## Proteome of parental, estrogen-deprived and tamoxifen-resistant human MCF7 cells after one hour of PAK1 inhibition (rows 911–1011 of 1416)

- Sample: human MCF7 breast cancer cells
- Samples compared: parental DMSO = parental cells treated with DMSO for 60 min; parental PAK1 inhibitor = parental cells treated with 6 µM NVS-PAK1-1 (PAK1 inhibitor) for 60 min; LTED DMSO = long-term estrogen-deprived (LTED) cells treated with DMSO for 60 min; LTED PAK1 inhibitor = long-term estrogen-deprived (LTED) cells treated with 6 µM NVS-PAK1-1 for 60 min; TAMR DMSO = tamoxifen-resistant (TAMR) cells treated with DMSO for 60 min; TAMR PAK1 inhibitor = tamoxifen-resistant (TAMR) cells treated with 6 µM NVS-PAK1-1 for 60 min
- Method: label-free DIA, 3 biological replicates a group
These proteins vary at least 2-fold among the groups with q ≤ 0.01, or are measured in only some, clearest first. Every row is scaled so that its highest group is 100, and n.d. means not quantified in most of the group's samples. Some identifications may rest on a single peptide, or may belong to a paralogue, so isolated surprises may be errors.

- PTGR2 (Prostaglandin reductase 2)	parental DMSO = 47, parental PAK1 inhibitor = 49, LTED DMSO = 100, LTED PAK1 inhibitor = 94, TAMR DMSO = 96, TAMR PAK1 inhibitor = 96
- LUM (Lumican)	parental DMSO = 49, parental PAK1 inhibitor = 54, LTED DMSO = 37, LTED PAK1 inhibitor = 32, TAMR DMSO = 89, TAMR PAK1 inhibitor = 100
- LDHD (Probable D-lactate dehydrogenase, mitochondrial)	parental DMSO = 98, parental PAK1 inhibitor = 100, LTED DMSO = n.d., LTED PAK1 inhibitor = 29, TAMR DMSO = 81, TAMR PAK1 inhibitor = 77
- ZFHX3 (Zinc finger homeobox protein 3)	parental DMSO = 41, parental PAK1 inhibitor = 43, LTED DMSO = 100, LTED PAK1 inhibitor = 87, TAMR DMSO = 57, TAMR PAK1 inhibitor = 60
- PROSER2 (Proline and serine-rich protein 2)	parental DMSO = 39, parental PAK1 inhibitor = 41, LTED DMSO = 72, LTED PAK1 inhibitor = 77, TAMR DMSO = 87, TAMR PAK1 inhibitor = 100
- GLTP (Glycolipid transfer protein)	parental DMSO = 55, parental PAK1 inhibitor = 49, LTED DMSO = 100, LTED PAK1 inhibitor = 89, TAMR DMSO = 76, TAMR PAK1 inhibitor = 72
- SLC25A39 (Mitochondrial glutathione transporter SLC25A39)	parental DMSO = 45, parental PAK1 inhibitor = 49, LTED DMSO = 44, LTED PAK1 inhibitor = 53, TAMR DMSO = 97, TAMR PAK1 inhibitor = 100
- PAK1 (Serine/threonine-protein kinase PAK 1)	parental DMSO = 29, parental PAK1 inhibitor = 19, LTED DMSO = 65, LTED PAK1 inhibitor = 100, TAMR DMSO = n.d., TAMR PAK1 inhibitor = 47
- LGMN (Legumain)	parental DMSO = 52, parental PAK1 inhibitor = 51, LTED DMSO = 100, LTED PAK1 inhibitor = 94, TAMR DMSO = 40, TAMR PAK1 inhibitor = 41
- GPX3 (Glutathione peroxidase 3)	parental DMSO = 76, parental PAK1 inhibitor = 91, LTED DMSO = 30, LTED PAK1 inhibitor = n.d., TAMR DMSO = 88, TAMR PAK1 inhibitor = 100
- FOCAD (Focadhesin)	parental DMSO = 94, parental PAK1 inhibitor = 100, LTED DMSO = 53, LTED PAK1 inhibitor = 49, TAMR DMSO = 54, TAMR PAK1 inhibitor = 55
- ENPP4 (Bis(5'-adenosyl)-triphosphatase ENPP4)	parental DMSO = 45, parental PAK1 inhibitor = 49, LTED DMSO = 85, LTED PAK1 inhibitor = 100, TAMR DMSO = 81, TAMR PAK1 inhibitor = 96
- ATP8B1 (Phospholipid-transporting ATPase IC)	parental DMSO = 67, parental PAK1 inhibitor = 76, LTED DMSO = 45, LTED PAK1 inhibitor = 44, TAMR DMSO = 100, TAMR PAK1 inhibitor = 95
- GEN1 (Flap endonuclease GEN homolog 1)	parental DMSO = 95, parental PAK1 inhibitor = 100, LTED DMSO = 43, LTED PAK1 inhibitor = 46, TAMR DMSO = 71, TAMR PAK1 inhibitor = 65
- REEP1 (Receptor expression-enhancing protein 1)	parental DMSO = n.d., parental PAK1 inhibitor = n.d., LTED DMSO = 100, LTED PAK1 inhibitor = 68, TAMR DMSO = 31, TAMR PAK1 inhibitor = 18
- MMACHC (Cyanocobalamin reductase / alkylcobalamin dealkylase)	parental DMSO = 73, parental PAK1 inhibitor = 79, LTED DMSO = 45, LTED PAK1 inhibitor = 47, TAMR DMSO = 100, TAMR PAK1 inhibitor = 99
- AR (Androgen receptor)	parental DMSO = 39, parental PAK1 inhibitor = 49, LTED DMSO = 100, LTED PAK1 inhibitor = 92, TAMR DMSO = 60, TAMR PAK1 inhibitor = 59
- EHD4 (EH domain-containing protein 4)	parental DMSO = 60, parental PAK1 inhibitor = 61, LTED DMSO = 100, LTED PAK1 inhibitor = 97, TAMR DMSO = 49, TAMR PAK1 inhibitor = 51
- METTL26 (Methyltransferase-like 26)	parental DMSO = 95, parental PAK1 inhibitor = 100, LTED DMSO = 78, LTED PAK1 inhibitor = 69, TAMR DMSO = 42, TAMR PAK1 inhibitor = 36
- FBXO2 (F-box only protein 2)	parental DMSO = 31, parental PAK1 inhibitor = 37, LTED DMSO = 68, LTED PAK1 inhibitor = 57, TAMR DMSO = 93, TAMR PAK1 inhibitor = 100
- METTL17 (Ribosome assembly protein METTL17, mitochondrial)	parental DMSO = 100, parental PAK1 inhibitor = 96, LTED DMSO = 41, LTED PAK1 inhibitor = 28, TAMR DMSO = n.d., TAMR PAK1 inhibitor = 48
- ZC3H3 (Zinc finger CCCH domain-containing protein 3)	parental DMSO = 66, parental PAK1 inhibitor = 71, LTED DMSO = 41, LTED PAK1 inhibitor = 46, TAMR DMSO = 93, TAMR PAK1 inhibitor = 100
- VMA22 (Vacuolar ATPase assembly protein VMA22)	parental DMSO = 48, parental PAK1 inhibitor = 53, LTED DMSO = 95, LTED PAK1 inhibitor = 100, TAMR DMSO = 60, TAMR PAK1 inhibitor = 56
- ABCA2 (ATP-binding cassette sub-family A member 2)	parental DMSO = 91, parental PAK1 inhibitor = 100, LTED DMSO = 46, LTED PAK1 inhibitor = 52, TAMR DMSO = 65, TAMR PAK1 inhibitor = 63
- SPNS1 (Protein spinster homolog 1)	parental DMSO = 71, parental PAK1 inhibitor = 78, LTED DMSO = 94, LTED PAK1 inhibitor = 100, TAMR DMSO = 44, TAMR PAK1 inhibitor = 45
- INPP5J (Phosphatidylinositol 4,5-bisphosphate 5-phosphatase A)	parental DMSO = n.d., parental PAK1 inhibitor = n.d., LTED DMSO = 19, LTED PAK1 inhibitor = 31, TAMR DMSO = 89, TAMR PAK1 inhibitor = 100
- TFAP2A (Transcription factor AP-2-alpha)	parental DMSO = 44, parental PAK1 inhibitor = 31, LTED DMSO = 57, LTED PAK1 inhibitor = 50, TAMR DMSO = 97, TAMR PAK1 inhibitor = 100
- GSTM4 (Glutathione S-transferase Mu 4)	parental DMSO = 55, parental PAK1 inhibitor = 61, LTED DMSO = 35, LTED PAK1 inhibitor = 36, TAMR DMSO = 100, TAMR PAK1 inhibitor = 95
- PRPF18 (Pre-mRNA-splicing factor 18)	parental DMSO = 95, parental PAK1 inhibitor = 97, LTED DMSO = 51, LTED PAK1 inhibitor = 43, TAMR DMSO = 87, TAMR PAK1 inhibitor = 100
- HSPB1 (Heat shock protein beta-1)	parental DMSO = 99, parental PAK1 inhibitor = 100, LTED DMSO = 80, LTED PAK1 inhibitor = 79, TAMR DMSO = 53, TAMR PAK1 inhibitor = 45
- ELMOD2 (ELMO domain-containing protein 2)	parental DMSO = 64, parental PAK1 inhibitor = 65, LTED DMSO = 99, LTED PAK1 inhibitor = 100, TAMR DMSO = 48, TAMR PAK1 inhibitor = 47
- CBX3 (Chromobox protein homolog 3)	parental DMSO = 100, parental PAK1 inhibitor = 95, LTED DMSO = 85, LTED PAK1 inhibitor = 99, TAMR DMSO = 46, TAMR PAK1 inhibitor = 56
- GNE (Bifunctional UDP-N-acetylglucosamine 2-epimerase/N-acetylmannosamine kinase)	parental DMSO = 90, parental PAK1 inhibitor = 97, LTED DMSO = 48, LTED PAK1 inhibitor = 50, TAMR DMSO = 100, TAMR PAK1 inhibitor = 93
- PAK1IP1 (p21-activated protein kinase-interacting protein 1)	parental DMSO = 64, parental PAK1 inhibitor = 68, LTED DMSO = 95, LTED PAK1 inhibitor = 100, TAMR DMSO = 55, TAMR PAK1 inhibitor = 44
- SYS1 (Protein SYS1 homolog)	parental DMSO = 55, parental PAK1 inhibitor = 44, LTED DMSO = 100, LTED PAK1 inhibitor = 97, TAMR DMSO = 90, TAMR PAK1 inhibitor = 86
- TRIM3 (Tripartite motif-containing protein 3)	parental DMSO = 100, parental PAK1 inhibitor = 95, LTED DMSO = 66, LTED PAK1 inhibitor = 69, TAMR DMSO = 49, TAMR PAK1 inhibitor = 49
- GMNN (Geminin)	parental DMSO = 79, parental PAK1 inhibitor = 69, LTED DMSO = 42, LTED PAK1 inhibitor = 42, TAMR DMSO = 91, TAMR PAK1 inhibitor = 100
- PRR5 (Proline-rich protein 5)	parental DMSO = 94, parental PAK1 inhibitor = 96, LTED DMSO = n.d., LTED PAK1 inhibitor = 33, TAMR DMSO = 91, TAMR PAK1 inhibitor = 100
- RGS3 (Regulator of G-protein signaling 3)	parental DMSO = 48, parental PAK1 inhibitor = 40, LTED DMSO = 59, LTED PAK1 inhibitor = 59, TAMR DMSO = 100, TAMR PAK1 inhibitor = 94
- TMCO1 (Calcium load-activated calcium channel)	parental DMSO = 74, parental PAK1 inhibitor = 69, LTED DMSO = 95, LTED PAK1 inhibitor = 100, TAMR DMSO = 50, TAMR PAK1 inhibitor = 50
- PLSCR1 (Phospholipid scramblase 1)	parental DMSO = 92, parental PAK1 inhibitor = 100, LTED DMSO = 21, LTED PAK1 inhibitor = 23, TAMR DMSO = n.d., TAMR PAK1 inhibitor = n.d.
- UBXN8 (UBX domain-containing protein 8)	parental DMSO = 76, parental PAK1 inhibitor = 100, LTED DMSO = 30, LTED PAK1 inhibitor = 33, TAMR DMSO = 91, TAMR PAK1 inhibitor = 96
- MPP2 (MAGUK p55 subfamily member 2)	parental DMSO = 100, parental PAK1 inhibitor = 98, LTED DMSO = 36, LTED PAK1 inhibitor = 59, TAMR DMSO = n.d., TAMR PAK1 inhibitor = 31
- PSTPIP2 (Proline-serine-threonine phosphatase-interacting protein 2)	parental DMSO = 100, parental PAK1 inhibitor = 98, LTED DMSO = 39, LTED PAK1 inhibitor = 44, TAMR DMSO = 79, TAMR PAK1 inhibitor = 89
- ELMO3 (Engulfment and cell motility protein 3)	parental DMSO = 89, parental PAK1 inhibitor = 90, LTED DMSO = 49, LTED PAK1 inhibitor = 48, TAMR DMSO = 100, TAMR PAK1 inhibitor = 99
- TMEM134 (Transmembrane protein 134)	parental DMSO = 100, parental PAK1 inhibitor = 94, LTED DMSO = 42, LTED PAK1 inhibitor = 24, TAMR DMSO = 96, TAMR PAK1 inhibitor = 78
- PVR (Poliovirus receptor)	parental DMSO = 44, parental PAK1 inhibitor = 46, LTED DMSO = 89, LTED PAK1 inhibitor = 100, TAMR DMSO = 58, TAMR PAK1 inhibitor = 65
- LMF2 (Lipase maturation factor 2)	parental DMSO = 51, parental PAK1 inhibitor = 50, LTED DMSO = 100, LTED PAK1 inhibitor = 100, TAMR DMSO = 73, TAMR PAK1 inhibitor = 69
- FBXO6 (F-box only protein 6)	parental DMSO = 85, parental PAK1 inhibitor = 100, LTED DMSO = 79, LTED PAK1 inhibitor = 70, TAMR DMSO = 53, TAMR PAK1 inhibitor = 37
- DIP2A (Disco-interacting protein 2 homolog A)	parental DMSO = 60, parental PAK1 inhibitor = 57, LTED DMSO = 99, LTED PAK1 inhibitor = 100, TAMR DMSO = 47, TAMR PAK1 inhibitor = 45
- COA5 (Cytochrome c oxidase assembly factor 5)	parental DMSO = 29, parental PAK1 inhibitor = 41, LTED DMSO = n.d., LTED PAK1 inhibitor = n.d., TAMR DMSO = 83, TAMR PAK1 inhibitor = 100
- BRD3 (Bromodomain-containing protein 3)	parental DMSO = 51, parental PAK1 inhibitor = 46, LTED DMSO = 47, LTED PAK1 inhibitor = 53, TAMR DMSO = 91, TAMR PAK1 inhibitor = 100
- TIMM8A (Mitochondrial import inner membrane translocase subunit Tim8 A)	parental DMSO = 43, parental PAK1 inhibitor = 47, LTED DMSO = 80, LTED PAK1 inhibitor = 77, TAMR DMSO = 100, TAMR PAK1 inhibitor = 100
- RBPJ (Recombining binding protein suppressor of hairless)	parental DMSO = 53, parental PAK1 inhibitor = 54, LTED DMSO = 99, LTED PAK1 inhibitor = 100, TAMR DMSO = 49, TAMR PAK1 inhibitor = 54
- GFRA1 (GDNF family receptor alpha-1)	parental DMSO = 97, parental PAK1 inhibitor = 100, LTED DMSO = 76, LTED PAK1 inhibitor = 93, TAMR DMSO = 42, TAMR PAK1 inhibitor = 32
- SEC22A (Vesicle-trafficking protein SEC22a)	parental DMSO = 47, parental PAK1 inhibitor = 41, LTED DMSO = 100, LTED PAK1 inhibitor = 71, TAMR DMSO = 61, TAMR PAK1 inhibitor = 67
- SLC2A10 (Solute carrier family 2, facilitated glucose transporter member 10)	parental DMSO = 82, parental PAK1 inhibitor = 80, LTED DMSO = 46, LTED PAK1 inhibitor = 45, TAMR DMSO = 98, TAMR PAK1 inhibitor = 100
- INSR (Insulin receptor)	parental DMSO = 100, parental PAK1 inhibitor = 100, LTED DMSO = 75, LTED PAK1 inhibitor = 70, TAMR DMSO = 45, TAMR PAK1 inhibitor = 48
- IFIH1 (Interferon-induced helicase C domain-containing protein 1)	parental DMSO = 96, parental PAK1 inhibitor = 100, LTED DMSO = 31, LTED PAK1 inhibitor = 37, TAMR DMSO = 36, TAMR PAK1 inhibitor = 25
- STAT2 (Signal transducer and activator of transcription 2)	parental DMSO = 100, parental PAK1 inhibitor = 94, LTED DMSO = 64, LTED PAK1 inhibitor = 59, TAMR DMSO = 45, TAMR PAK1 inhibitor = 44
- FRMD6 (FERM domain-containing protein 6)	parental DMSO = 53, parental PAK1 inhibitor = 45, LTED DMSO = 98, LTED PAK1 inhibitor = 100, TAMR DMSO = 34, TAMR PAK1 inhibitor = 30
- UBL4A (Ubiquitin-like protein 4A)	parental DMSO = 39, parental PAK1 inhibitor = 45, LTED DMSO = 97, LTED PAK1 inhibitor = 100, TAMR DMSO = 77, TAMR PAK1 inhibitor = 79
- SAPCD2 (Suppressor APC domain-containing protein 2)	parental DMSO = 47, parental PAK1 inhibitor = 51, LTED DMSO = 55, LTED PAK1 inhibitor = 63, TAMR DMSO = 94, TAMR PAK1 inhibitor = 100
- HEATR5A (HEAT repeat-containing protein 5A)	parental DMSO = 60, parental PAK1 inhibitor = 63, LTED DMSO = 100, LTED PAK1 inhibitor = 95, TAMR DMSO = 53, TAMR PAK1 inhibitor = 49
- APOL2 (Apolipoprotein L2)	parental DMSO = 94, parental PAK1 inhibitor = 100, LTED DMSO = 28, LTED PAK1 inhibitor = 30, TAMR DMSO = 38, TAMR PAK1 inhibitor = 37
- TUBA4A (Tubulin alpha-4A chain)	parental DMSO = 48, parental PAK1 inhibitor = 53, LTED DMSO = 95, LTED PAK1 inhibitor = 100, TAMR DMSO = 49, TAMR PAK1 inhibitor = 49
- TBC1D2 (TBC1 domain family member 2A)	parental DMSO = 33, parental PAK1 inhibitor = 36, LTED DMSO = 72, LTED PAK1 inhibitor = 58, TAMR DMSO = 100, TAMR PAK1 inhibitor = 88
- BLOC1S4 (Biogenesis of lysosome-related organelles complex 1 subunit 4)	parental DMSO = 50, parental PAK1 inhibitor = 52, LTED DMSO = 100, LTED PAK1 inhibitor = 85, TAMR DMSO = 37, TAMR PAK1 inhibitor = 33
- GRHL1 (Grainyhead-like protein 1 homolog)	parental DMSO = 100, parental PAK1 inhibitor = 84, LTED DMSO = 82, LTED PAK1 inhibitor = 66, TAMR DMSO = 44, TAMR PAK1 inhibitor = 40
- NHSL3 (NHS-like protein 3)	parental DMSO = 47, parental PAK1 inhibitor = 48, LTED DMSO = 94, LTED PAK1 inhibitor = 100, TAMR DMSO = 69, TAMR PAK1 inhibitor = 71
- TMEM109 (Voltage-gated monoatomic cation channel TMEM109)	parental DMSO = 51, parental PAK1 inhibitor = 50, LTED DMSO = 88, LTED PAK1 inhibitor = 100, TAMR DMSO = 68, TAMR PAK1 inhibitor = 81
- NMI (N-myc-interactor)	parental DMSO = 99, parental PAK1 inhibitor = 100, LTED DMSO = n.d., LTED PAK1 inhibitor = n.d., TAMR DMSO = 46, TAMR PAK1 inhibitor = 46
- PPP3CB (Serine/threonine-protein phosphatase 2B catalytic subunit beta isoform)	parental DMSO = 100, parental PAK1 inhibitor = 100, LTED DMSO = 44, LTED PAK1 inhibitor = 42, TAMR DMSO = 73, TAMR PAK1 inhibitor = 74
- CPQ (Carboxypeptidase Q)	parental DMSO = 42, parental PAK1 inhibitor = 36, LTED DMSO = 25, LTED PAK1 inhibitor = 39, TAMR DMSO = 100, TAMR PAK1 inhibitor = 95
- EDN3 (Endothelin-3)	parental DMSO = 94, parental PAK1 inhibitor = 94, LTED DMSO = 41, LTED PAK1 inhibitor = 43, TAMR DMSO = 100, TAMR PAK1 inhibitor = 99
- MARVELD2 (MARVEL domain-containing protein 2)	parental DMSO = 100, parental PAK1 inhibitor = 93, LTED DMSO = 32, LTED PAK1 inhibitor = n.d., TAMR DMSO = n.d., TAMR PAK1 inhibitor = n.d.
- BCAS1 (Breast carcinoma-amplified sequence 1)	parental DMSO = 39, parental PAK1 inhibitor = n.d., LTED DMSO = 26, LTED PAK1 inhibitor = 30, TAMR DMSO = 81, TAMR PAK1 inhibitor = 100
- CELF2 (CUGBP Elav-like family member 2)	parental DMSO = 62, parental PAK1 inhibitor = 59, LTED DMSO = 69, LTED PAK1 inhibitor = 23, TAMR DMSO = 100, TAMR PAK1 inhibitor = 86
- XYLB (Xylulose kinase)	parental DMSO = 71, parental PAK1 inhibitor = 77, LTED DMSO = 100, LTED PAK1 inhibitor = 91, TAMR DMSO = 45, TAMR PAK1 inhibitor = 51
- ALDH1L2 (Mitochondrial 10-formyltetrahydrofolate dehydrogenase)	parental DMSO = 94, parental PAK1 inhibitor = 100, LTED DMSO = 80, LTED PAK1 inhibitor = 84, TAMR DMSO = 45, TAMR PAK1 inhibitor = 45
- CFI (Complement factor I)	parental DMSO = 37, parental PAK1 inhibitor = 42, LTED DMSO = 48, LTED PAK1 inhibitor = 38, TAMR DMSO = 81, TAMR PAK1 inhibitor = 100
- NUDT10/NUDT11 (Diphosphoinositol polyphosphate phosphohydrolase 3-alpha)	parental DMSO = 100, parental PAK1 inhibitor = 92, LTED DMSO = 37, LTED PAK1 inhibitor = 40, TAMR DMSO = 36, TAMR PAK1 inhibitor = 32
- SDC1 (Syndecan-1)	parental DMSO = 39, parental PAK1 inhibitor = 45, LTED DMSO = 100, LTED PAK1 inhibitor = 94, TAMR DMSO = 73, TAMR PAK1 inhibitor = 55
- H2AZ1/H2AZ2 (Histone H2A.Z)	parental DMSO = 100, parental PAK1 inhibitor = 92, LTED DMSO = 66, LTED PAK1 inhibitor = 68, TAMR DMSO = 44, TAMR PAK1 inhibitor = 49
- LRRC42 (Leucine-rich repeat-containing protein 42)	parental DMSO = 95, parental PAK1 inhibitor = 100, LTED DMSO = 54, LTED PAK1 inhibitor = 48, TAMR DMSO = 77, TAMR PAK1 inhibitor = 78
- CMC4 (Cx9C motif-containing protein 4)	parental DMSO = 29, parental PAK1 inhibitor = n.d., LTED DMSO = 100, LTED PAK1 inhibitor = 82, TAMR DMSO = 51, TAMR PAK1 inhibitor = 85
- GLUD2 (Glutamate dehydrogenase 2, mitochondrial)	parental DMSO = 86, parental PAK1 inhibitor = 77, LTED DMSO = 100, LTED PAK1 inhibitor = 95, TAMR DMSO = 41, TAMR PAK1 inhibitor = 42
- PGLYRP2 (N-acetylmuramoyl-L-alanine amidase)	parental DMSO = n.d., parental PAK1 inhibitor = 19, LTED DMSO = 28, LTED PAK1 inhibitor = n.d., TAMR DMSO = 34, TAMR PAK1 inhibitor = 100
- TLE1 (Transducin-like enhancer protein 1)	parental DMSO = 62, parental PAK1 inhibitor = 62, LTED DMSO = 100, LTED PAK1 inhibitor = 98, TAMR DMSO = 38, TAMR PAK1 inhibitor = 31
- KATNB1 (Katanin p80 WD40 repeat-containing subunit B1)	parental DMSO = 52, parental PAK1 inhibitor = 46, LTED DMSO = 47, LTED PAK1 inhibitor = 50, TAMR DMSO = 98, TAMR PAK1 inhibitor = 100
- WAC (WW domain-containing adapter protein with coiled-coil)	parental DMSO = 78, parental PAK1 inhibitor = 72, LTED DMSO = 43, LTED PAK1 inhibitor = 45, TAMR DMSO = 100, TAMR PAK1 inhibitor = 96
- TM7SF3 (Transmembrane 7 superfamily member 3)	parental DMSO = 100, parental PAK1 inhibitor = 72, LTED DMSO = 82, LTED PAK1 inhibitor = 72, TAMR DMSO = 22, TAMR PAK1 inhibitor = n.d.
- RAD51AP1 (RAD51-associated protein 1)	parental DMSO = 83, parental PAK1 inhibitor = 73, LTED DMSO = 29, LTED PAK1 inhibitor = n.d., TAMR DMSO = 100, TAMR PAK1 inhibitor = 88
- LPIN3 (Phosphatidate phosphatase LPIN3)	parental DMSO = 61, parental PAK1 inhibitor = 62, LTED DMSO = 100, LTED PAK1 inhibitor = 97, TAMR DMSO = 58, TAMR PAK1 inhibitor = 49
- PROS1 (Vitamin K-dependent protein S)	parental DMSO = 47, parental PAK1 inhibitor = 48, LTED DMSO = 67, LTED PAK1 inhibitor = 67, TAMR DMSO = 92, TAMR PAK1 inhibitor = 100
- UPF3A (Regulator of nonsense transcripts 3A)	parental DMSO = 100, parental PAK1 inhibitor = 89, LTED DMSO = 28, LTED PAK1 inhibitor = n.d., TAMR DMSO = 54, TAMR PAK1 inhibitor = 41
- SDHD (Succinate dehydrogenase [ubiquinone] cytochrome b small subunit, mitochondrial)	parental DMSO = 59, parental PAK1 inhibitor = 51, LTED DMSO = 22, LTED PAK1 inhibitor = 39, TAMR DMSO = 100, TAMR PAK1 inhibitor = 89
- PIK3C2B (Phosphatidylinositol 4-phosphate 3-kinase C2 domain-containing subunit beta)	parental DMSO = 93, parental PAK1 inhibitor = 91, LTED DMSO = 95, LTED PAK1 inhibitor = 100, TAMR DMSO = 47, TAMR PAK1 inhibitor = 47
- GOLM2 (Protein GOLM2)	parental DMSO = 52, parental PAK1 inhibitor = 48, LTED DMSO = 68, LTED PAK1 inhibitor = 86, TAMR DMSO = 100, TAMR PAK1 inhibitor = 98
- HOMER3 (Homer protein homolog 3)	parental DMSO = 99, parental PAK1 inhibitor = 100, LTED DMSO = 25, LTED PAK1 inhibitor = 43, TAMR DMSO = 81, TAMR PAK1 inhibitor = 76
- PLXNA3 (Plexin-A3)	parental DMSO = 58, parental PAK1 inhibitor = 51, LTED DMSO = 99, LTED PAK1 inhibitor = 100, TAMR DMSO = 39, TAMR PAK1 inhibitor = 44